**Whole-worm proteome of wild-type and mdt-15 mutant Caenorhabditis elegans with and without metformin (rows 1–138 of 555)**

Synchronized wild-type and mdt-15(tm2182) mutant C. elegans were raised on E. coli-seeded plates with or without 100 mM metformin until young adulthood, and then lysed whole for label-free proteomics. Metformin is a biguanide antidiabetic drug that extends worm lifespan and, in this system, protects against hydrogen peroxide made by oral streptococci by activating the oxidative stress transcription factor SKN-1. MDT-15 is a Mediator complex subunit that works with nuclear hormone receptors and SKN-1 to control lipid metabolism and stress-response genes. The tm2182 allele is a deletion that reduces rather than abolishes MDT-15 function.

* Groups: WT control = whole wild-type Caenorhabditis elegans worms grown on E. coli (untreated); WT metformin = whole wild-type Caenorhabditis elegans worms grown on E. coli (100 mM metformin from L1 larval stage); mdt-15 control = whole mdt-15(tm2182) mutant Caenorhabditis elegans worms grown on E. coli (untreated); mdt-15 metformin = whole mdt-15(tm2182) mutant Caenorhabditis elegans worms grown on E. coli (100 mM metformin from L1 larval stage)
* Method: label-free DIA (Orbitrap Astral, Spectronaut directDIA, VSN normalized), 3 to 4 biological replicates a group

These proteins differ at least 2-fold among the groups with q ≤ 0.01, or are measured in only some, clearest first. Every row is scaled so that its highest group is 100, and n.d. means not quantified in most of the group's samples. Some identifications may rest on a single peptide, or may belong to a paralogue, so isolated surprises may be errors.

CELE_Y41C4A.32 (WD_REPEATS_REGION domain-containing protein): WT control = 4, WT metformin = 4, mdt-15 control = 100, mdt-15 metformin = 67; pud-2.1 (Up-regulated in Daf-2 domain-containing protein): WT control = 100, WT metformin = 80, mdt-15 control = 10, mdt-15 metformin = 3; B0205.13 (NADH dehydrogenase [ubiquinone] 1 alpha subcomplex subunit 1): WT control = 11, WT metformin = 6, mdt-15 control = 100, mdt-15 metformin = 81; pud-1.2 (Up-regulated in Daf-2 domain-containing protein): WT control = 100, WT metformin = 85, mdt-15 control = 12, mdt-15 metformin = 7; gln-3 (Glutamine synthetase): WT control = 14, WT metformin = 15, mdt-15 control = 100, mdt-15 metformin = 73; acdh-1 (Short/branched chain specific acyl-CoA dehydrogenase, mitochondrial): WT control = 100, WT metformin = 34, mdt-15 control = 13, mdt-15 metformin = 8; lec-8 (Probable galaptin lec-8): WT control = 16, WT metformin = 11, mdt-15 control = 78, mdt-15 metformin = 100; hphd-1 (Hydroxyacid-oxoacid transhydrogenase, mitochondrial): WT control = 100, WT metformin = 70, mdt-15 control = 16, mdt-15 metformin = 18; thn-2 (Pathogenesis-related protein 5-like): WT control = 11, WT metformin = 13, mdt-15 control = 100, mdt-15 metformin = 84; asp-8 (Peptidase A1 domain-containing protein): WT control = 13, WT metformin = 14, mdt-15 control = 100, mdt-15 metformin = 59; sodh-2 (Alcohol dehydrogenase 2): WT control = 15, WT metformin = 100, mdt-15 control = 7, mdt-15 metformin = 16; CELE_ZK1055.7 (Protein F37C4.5): WT control = 22, WT metformin = 18, mdt-15 control = 100, mdt-15 metformin = 98; adh-1 (Alcohol dehydrogenase 1): WT control = 13, WT metformin = 100, mdt-15 control = 7, mdt-15 metformin = 17; pmt-1 (Phosphoethanolamine N-methyltransferase 1): WT control = 24, WT metformin = 11, mdt-15 control = 84, mdt-15 metformin = 100; CELE_R09E12.9 (DUF4440 domain-containing protein): WT control = 70, WT metformin = 100, mdt-15 control = 14, mdt-15 metformin = n.d.; ech-6 (Probable enoyl-CoA hydratase, mitochondrial): WT control = 100, WT metformin = 62, mdt-15 control = 23, mdt-15 metformin = 20; nlp-26 (Neuropeptide-Like Protein): WT control = 13, WT metformin = n.d., mdt-15 control = 67, mdt-15 metformin = 100; spp-14 (Saposin B-type domain-containing protein): WT control = 38, WT metformin = 18, mdt-15 control = 100, mdt-15 metformin = 65; dhs-25 (Estradiol 17-beta-dehydrogenase 8): WT control = 100, WT metformin = 32, mdt-15 control = 21, mdt-15 metformin = 19.
rbm-3.1 (RRM domain-containing protein): WT control = 64, WT metformin = 56, mdt-15 control = 9, mdt-15 metformin = 100; asp-14 (Peptidase A1 domain-containing protein): WT control = 84, WT metformin = 100, mdt-15 control = 20, mdt-15 metformin = 22; try-14 (Peptidase S1 domain-containing protein): WT control = 23, WT metformin = 26, mdt-15 control = 100, mdt-15 metformin = 87; lys-7 (Lysozyme-like protein 7): WT control = 19, WT metformin = 13, mdt-15 control = 38, mdt-15 metformin = 100; ilys-5 (lysozyme): WT control = 17, WT metformin = 8, mdt-15 control = 100, mdt-15 metformin = 22; C10C5.3 (N-acyl-aliphatic-L-amino acid amidohydrolase): WT control = 25, WT metformin = 30, mdt-15 control = 100, mdt-15 metformin = 79; hsp-12.1 (Heat-shock protein 12.1): WT control = 75, WT metformin = 100, mdt-15 control = 29, mdt-15 metformin = 23; C08E8.4 (NADAR domain-containing protein): WT control = 22, WT metformin = 24, mdt-15 control = 84, mdt-15 metformin = 100; cth-2 (Putative cystathionine gamma-lyase 2): WT control = 25, WT metformin = 17, mdt-15 control = 97, mdt-15 metformin = 100; cpr-1 (Gut-specific cysteine proteinase): WT control = 38, WT metformin = 17, mdt-15 control = 100, mdt-15 metformin = 95; clec-266 (C-type lectin domain-containing protein): WT control = 46, WT metformin = 100, mdt-15 control = 15, mdt-15 metformin = 13; ltah-1.2 (Peptidase M1 leukotriene A4 hydrolase/aminopeptidase C-terminal domain-containing protein): WT control = 30, WT metformin = 22, mdt-15 control = 72, mdt-15 metformin = 100; argn-1 (Arginase): WT control = 43, WT metformin = 19, mdt-15 control = 90, mdt-15 metformin = 100; math-14 (MATH domain-containing protein): WT control = 27, WT metformin = 23, mdt-15 control = 77, mdt-15 metformin = 100; C10C5.4 (N-acyl-aliphatic-L-amino acid amidohydrolase): WT control = 26, WT metformin = 31, mdt-15 control = 100, mdt-15 metformin = 93; hsp-16.1 (Heat shock protein Hsp-16.1/Hsp-16.11): WT control = 41, WT metformin = 19, mdt-15 control = 100, mdt-15 metformin = 79; ifa-3 (Intermediate filament protein ifa-3): WT control = 63, WT metformin = 100, mdt-15 control = 32, mdt-15 metformin = 23; CELE_F59B1.2 (Secreted protein): WT control = 21, WT metformin = 28, mdt-15 control = 100, mdt-15 metformin = 70; cht-1 (Probable endochitinase): WT control = 38, WT metformin = 100, mdt-15 control = 18, mdt-15 metformin = 14.
CELE_F21C10.9 (N-acetyltransferase domain-containing protein): WT control = 57, WT metformin = 100, mdt-15 control = 22, mdt-15 metformin = 23; CELE_F54E2.1 (CUB_2 domain-containing protein): WT control = 33, WT metformin = 28, mdt-15 control = 100, mdt-15 metformin = 85; cdr-4 (CaDmium Responsive): WT control = 28, WT metformin = 24, mdt-15 control = 73, mdt-15 metformin = 100; gale-1 (UDP-glucose 4-epimerase): WT control = 35, WT metformin = 24, mdt-15 control = 85, mdt-15 metformin = 100; dhgd-1 (D-2-hydroxyglutarate dehydrogenase, mitochondrial): WT control = 100, WT metformin = 72, mdt-15 control = 28, mdt-15 metformin = 27; acs-1 (Medium-chain acyl-CoA ligase ACSF2, mitochondrial): WT control = 48, WT metformin = 20, mdt-15 control = 97, mdt-15 metformin = 100; ech-7 (Enoyl-CoA hydratase, mitochondrial): WT control = 44, WT metformin = 25, mdt-15 control = 100, mdt-15 metformin = 91; gcy-23 (Receptor-type guanylate cyclase gcy-23): WT control = 69, WT metformin = 100, mdt-15 control = 22, mdt-15 metformin = 23; CELE_ZK813.3 (FIP (Fungus-Induced Protein) Related): WT control = 21, WT metformin = 24, mdt-15 control = 100, mdt-15 metformin = 45; dod-23 (Downstream Of DAF-16 (Regulated by DAF-16)): WT control = 32, WT metformin = 23, mdt-15 control = 100, mdt-15 metformin = 97; srp-2 (Serpin domain-containing protein): WT control = 34, WT metformin = 33, mdt-15 control = 94, mdt-15 metformin = 100; hgo-1 (Homogentisate 1,2-dioxygenase): WT control = 46, WT metformin = 27, mdt-15 control = 95, mdt-15 metformin = 100; far-3 (Fatty-acid and retinol-binding protein 1): WT control = 92, WT metformin = 100, mdt-15 control = 21, mdt-15 metformin = 21; CELE_R06C1.4 (RRM domain-containing protein): WT control = 42, WT metformin = 43, mdt-15 control = 15, mdt-15 metformin = 100; lec-6 (Galectin): WT control = 46, WT metformin = 29, mdt-15 control = 92, mdt-15 metformin = 100; his-11/his-41/his-48/… (Histone H2B 1): WT control = 100, WT metformin = 95, mdt-15 control = 21, mdt-15 metformin = 27; hach-1 (3-hydroxyisobutyryl-CoA hydrolase, mitochondrial): WT control = 100, WT metformin = 80, mdt-15 control = 32, mdt-15 metformin = 30; C30G12.2 (DeHydrogenases, Short chain): WT control = 55, WT metformin = 20, mdt-15 control = 100, mdt-15 metformin = 58; C39D10.7 (Chitin-binding type-2 domain-containing protein): WT control = 25, WT metformin = 25, mdt-15 control = 100, mdt-15 metformin = 68.
ule-5 (Uterine Lumin Expressed/locailized): WT control = 24, WT metformin = 30, mdt-15 control = 100, mdt-15 metformin = 52; CELE_D1086.11 (DUF19 domain-containing protein): WT control = 28, WT metformin = 23, mdt-15 control = 100, mdt-15 metformin = 55; CELE_Y62H9A.5 (Conserved secreted protein): WT control = 23, WT metformin = 34, mdt-15 control = 100, mdt-15 metformin = 71; CELE_F08F3.4 (NAD-dependent epimerase/dehydratase domain-containing protein): WT control = 68, WT metformin = 18, mdt-15 control = 100, mdt-15 metformin = 79; noah-1 (NOmpA Homolog (Drosophila nompA: no mechanoreceptor potential A)): WT control = 50, WT metformin = 100, mdt-15 control = 27, mdt-15 metformin = 16; perm-4 (PERMeable eggshell): WT control = 41, WT metformin = 27, mdt-15 control = 100, mdt-15 metformin = 99; CELE_T19D12.4 (VWFA domain-containing protein): WT control = 30, WT metformin = 41, mdt-15 control = 100, mdt-15 metformin = 100; argk-1 (arginine kinase): WT control = n.d., WT metformin = 100, mdt-15 control = 17, mdt-15 metformin = 13; nlp-31/nlp-29/nlp-28 (Neuropeptide-like protein 31): WT control = 25, WT metformin = 27, mdt-15 control = 78, mdt-15 metformin = 100; CELE_F22B8.7 (MOSC domain-containing protein): WT control = 25, WT metformin = 100, mdt-15 control = 32, mdt-15 metformin = 46; his-1 (Histone H4): WT control = 100, WT metformin = 88, mdt-15 control = 27, mdt-15 metformin = 26; cest-25 (Carboxylesterase type B domain-containing protein): WT control = 49, WT metformin = 28, mdt-15 control = 87, mdt-15 metformin = 100; noah-2 (PAN domain protein): WT control = 50, WT metformin = 100, mdt-15 control = 33, mdt-15 metformin = 17; ckb-2 (Choline kinase B2): WT control = 38, WT metformin = 30, mdt-15 control = 100, mdt-15 metformin = 100; let-767 (Very-long-chain 3-oxooacyl-coA reductase let-767): WT control = 41, WT metformin = 25, mdt-15 control = 77, mdt-15 metformin = 100; gst-20 (Glutathione S-transferase): WT control = 26, WT metformin = 37, mdt-15 control = 66, mdt-15 metformin = 100; clec-1 (C-type lectin domain-containing protein): WT control = 29, WT metformin = 11, mdt-15 control = 53, mdt-15 metformin = 100; hpo-8 (Very-long-chain (3R)-3-hydroxyacyl-CoA dehydratase hpo-8): WT control = 42, WT metformin = 27, mdt-15 control = 71, mdt-15 metformin = 100; CELE_Y54G11A.4 (Tetratricopeptide repeat protein 38): WT control = 29, WT metformin = 41, mdt-15 control = 100, mdt-15 metformin = 80.
CELE_Y54G11A.7 (Tetratricopeptide repeat protein 38): WT control = 30, WT metformin = 44, mdt-15 control = 95, mdt-15 metformin = 100; his-3 (Histone H2A): WT control = 100, WT metformin = 88, mdt-15 control = 33, mdt-15 metformin = 24; sym-1 (Leucine-rich repeat-containing protein let-4): WT control = 47, WT metformin = 100, mdt-15 control = 32, mdt-15 metformin = 21; cbd-1 (Chitin-binding domain protein cbd-1): WT control = 54, WT metformin = 29, mdt-15 control = 100, mdt-15 metformin = 70; semo-1 (Methanethiol oxidase): WT control = 88, WT metformin = 100, mdt-15 control = 33, mdt-15 metformin = 33; lpr-3 (LiPocalin-Related protein): WT control = 47, WT metformin = 100, mdt-15 control = 25, mdt-15 metformin = 18; CELE_K11H12.4 (CUB_2 domain-containing protein): WT control = 32, WT metformin = 30, mdt-15 control = 100, mdt-15 metformin = 94; icl-1 (Bifunctional glyoxylate cycle protein): WT control = 39, WT metformin = 100, mdt-15 control = 26, mdt-15 metformin = 35; mlt-8 (Uncharacterized protein): WT control = 49, WT metformin = 100, mdt-15 control = 26, mdt-15 metformin = 24; hch-1 (Zinc metalloproteinase nas-34): WT control = 58, WT metformin = 100, mdt-15 control = 36, mdt-15 metformin = 29; valv-1 (LIM zinc-binding domain-containing protein): WT control = 27, WT metformin = 25, mdt-15 control = 63, mdt-15 metformin = 100; ugt-16 (UDP-glucuronosyltransferase): WT control = 30, WT metformin = 28, mdt-15 control = 63, mdt-15 metformin = 100; cht-3 (Chitinase-like protein C25A8.4): WT control = 29, WT metformin = 31, mdt-15 control = 95, mdt-15 metformin = 100; F37C4.5 (Protein F37C4.5): WT control = 44, WT metformin = 36, mdt-15 control = 100, mdt-15 metformin = 87; CELE_W04B5.3 (Galectin): WT control = 37, WT metformin = 30, mdt-15 control = 82, mdt-15 metformin = 100; gst-4 (Glutathione S-transferase 4): WT control = 81, WT metformin = 100, mdt-15 control = 36, mdt-15 metformin = 32; gst-24 (Glutathione S-transferase): WT control = 33, WT metformin = 37, mdt-15 control = 100, mdt-15 metformin = 99; clec-80 (C-type lectin domain-containing protein): WT control = 35, WT metformin = 40, mdt-15 control = 100, mdt-15 metformin = 92; sptl-1 (Serine palmitoyltransferase 1): WT control = 44, WT metformin = 29, mdt-15 control = 73, mdt-15 metformin = 100.
C53A5.9 (Kelch repeat protein): WT control = 100, WT metformin = 85, mdt-15 control = 30, mdt-15 metformin = 29; CELE_F13H10.8 (Small subunit of serine palmitoyltransferase): WT control = 40, WT metformin = 23, mdt-15 control = 100, mdt-15 metformin = 84; ugt-62 (UDP-glucuronosyltransferase): WT control = 46, WT metformin = 29, mdt-15 control = 81, mdt-15 metformin = 100; dhs-14 (DeHydrogenases, Short chain): WT control = 50, WT metformin = 29, mdt-15 control = 77, mdt-15 metformin = 100; mlt-11 (Papilin): WT control = 32, WT metformin = 100, mdt-15 control = 32, mdt-15 metformin = 22; CELE_Y50D4B.4 (PAW domain-containing protein): WT control = 89, WT metformin = 100, mdt-15 control = 35, mdt-15 metformin = 36; ppw-1 (Piwi domain-containing protein): WT control = 42, WT metformin = 35, mdt-15 control = 78, mdt-15 metformin = 100; ttr-50 (Transthyretin-like family protein): WT control = 65, WT metformin = 100, mdt-15 control = 20, mdt-15 metformin = 21; T03F6.3 (Glucosamine-6-phosphate deaminase): WT control = 25, WT metformin = 26, mdt-15 control = 71, mdt-15 metformin = 100; vit-5 (Vitellogenin-5): WT control = 50, WT metformin = 22, mdt-15 control = 100, mdt-15 metformin = 79; art-1 (Probable very-long-chain enoyl-CoA reductase art-1): WT control = 49, WT metformin = 30, mdt-15 control = 88, mdt-15 metformin = 100; srh-30 (Serpentine Receptor, class T): WT control = 48, WT metformin = 27, mdt-15 control = 100, mdt-15 metformin = 99; dsc-4 (Microsomal triglyceride transfer protein homolog): WT control = 41, WT metformin = 36, mdt-15 control = 96, mdt-15 metformin = 100; C44B7.5 (Uncharacterized protein C44B7.5): WT control = 48, WT metformin = 33, mdt-15 control = 90, mdt-15 metformin = 100; CELE_F21C10.10 (Precorrin-2 dehydrogenase): WT control = 55, WT metformin = 100, mdt-15 control = 34, mdt-15 metformin = 33; rplp-2.2 (Large ribosomal subunit protein P2): WT control = 100, WT metformin = 80, mdt-15 control = 23, mdt-15 metformin = 85; atic-1 (Bifunctional purine biosynthesis protein ATIC): WT control = 45, WT metformin = 32, mdt-15 control = 100, mdt-15 metformin = 94; Y51H4A.7 (Probable urocanate hydratase): WT control = 36, WT metformin = 38, mdt-15 control = 94, mdt-15 metformin = 100; vit-3 (Vitellogenin-3): WT control = 53, WT metformin = 17, mdt-15 control = 100, mdt-15 metformin = 73.
CELE_M28.10 (Flo11 domain-containing protein): WT control = 44, WT metformin = 40, mdt-15 control = 20, mdt-15 metformin = 100; hpd-1 (4-hydroxyphenylpyruvate dioxygenase): WT control = 36, WT metformin = 36, mdt-15 control = 100, mdt-15 metformin = 95; CELE_Y94H6A.10 (Ulp1 protease family, C-terminal catalytic domain containing protein): WT control = 41, WT metformin = 36, mdt-15 control = 90, mdt-15 metformin = 100; vit-4 (Vitellogenin-4): WT control = 59, WT metformin = 20, mdt-15 control = 100, mdt-15 metformin = 76; acl-2 (Putative 1-acyl-sn-glycerol-3-phosphate acyltransferase acl-2): WT control = 40, WT metformin = 34, mdt-15 control = 75, mdt-15 metformin = 100; cbs-1 (Cystathionine beta-synthase cbs-1): WT control = 41, WT metformin = 47, mdt-15 control = 100, mdt-15 metformin = 91; sago-2 (Piwi domain-containing protein): WT control = 43, WT metformin = 36, mdt-15 control = 79, mdt-15 metformin = 100; C18B2.4 (GRAM domain-containing protein): WT control = 42, WT metformin = 37, mdt-15 control = 100, mdt-15 metformin = 83; CELE_F26G1.5 (Domain of unknown function DB domain-containing protein): WT control = 59, WT metformin = 100, mdt-15 control = 52, mdt-15 metformin = 27; clec-83 (C-type lectin domain-containing protein): WT control = 38, WT metformin = 100, mdt-15 control = 21, mdt-15 metformin = 45; CELE_F58B4.5 (CHK kinase-like domain-containing protein): WT control = 40, WT metformin = 39, mdt-15 control = 100, mdt-15 metformin = 96; CELE_T22B7.7 (HotDog ACOT-type domain-containing protein): WT control = 46, WT metformin = 33, mdt-15 control = 100, mdt-15 metformin = 69; clec-87 (C-type lectin domain-containing protein 87): WT control = 82, WT metformin = 100, mdt-15 control = 29, mdt-15 metformin = 32; msp-152 (Major sperm protein 152): WT control = 63, WT metformin = 100, mdt-15 control = 26, mdt-15 metformin = 29; CELE_Y7A5A.1 (FAD-binding PCMH-type domain-containing protein): WT control = 41, WT metformin = 26, mdt-15 control = 57, mdt-15 metformin = 100; ddn-1 (Protein containing ALS2cr12 (ALS2CR12) signature): WT control = 23, WT metformin = 25, mdt-15 control = 100, mdt-15 metformin = 75; pes-9 (Peptidase M20 dimerisation domain-containing protein): WT control = 51, WT metformin = 40, mdt-15 control = 98, mdt-15 metformin = 100; mtre-1 (Uncharacterized protein mtre-1): WT control = 40, WT metformin = 100, mdt-15 control = 30, mdt-15 metformin = 21; rml-3 (dTDP-4-dehydrorhamnose 3,5-epimerase): WT control = 73, WT metformin = 100, mdt-15 control = 46, mdt-15 metformin = 39.
ttbk-8.1 (non-specific serine/threonine protein kinase): WT control = 40, WT metformin = 100, mdt-15 control = 21, mdt-15 metformin = 28; rop-1 (RNA-binding protein RO60): WT control = 43, WT metformin = 42, mdt-15 control = 100, mdt-15 metformin = 94; lin-28 (Protein lin-28): WT control = 65, WT metformin = 100, mdt-15 control = 39, mdt-15 metformin = 31; mlc-2 (Myosin regulatory light chain 2): WT control = 91, WT metformin = 100, mdt-15 control = 18, mdt-15 metformin = 92; clec-41 (Cubilin): WT control = 38, WT metformin = 30, mdt-15 control = 84, mdt-15 metformin = 100.

The pud-1.2 and pud-2.1 proteins are highest in wild type and fall to about a tenth or less in mdt-15 mutants, while acdh-1 is highest in untreated wild type and lower with metformin and in the mutant. The alcohol dehydrogenases sodh-2 and adh-1 peak only in metformin-treated wild type and stay low in metformin-treated mutants, a drug response that appears to need MDT-15. mdt-15 mutants grow more slowly and are less fertile, so some genotype differences may reflect developmental stage or egg content; histone levels are higher in wild type.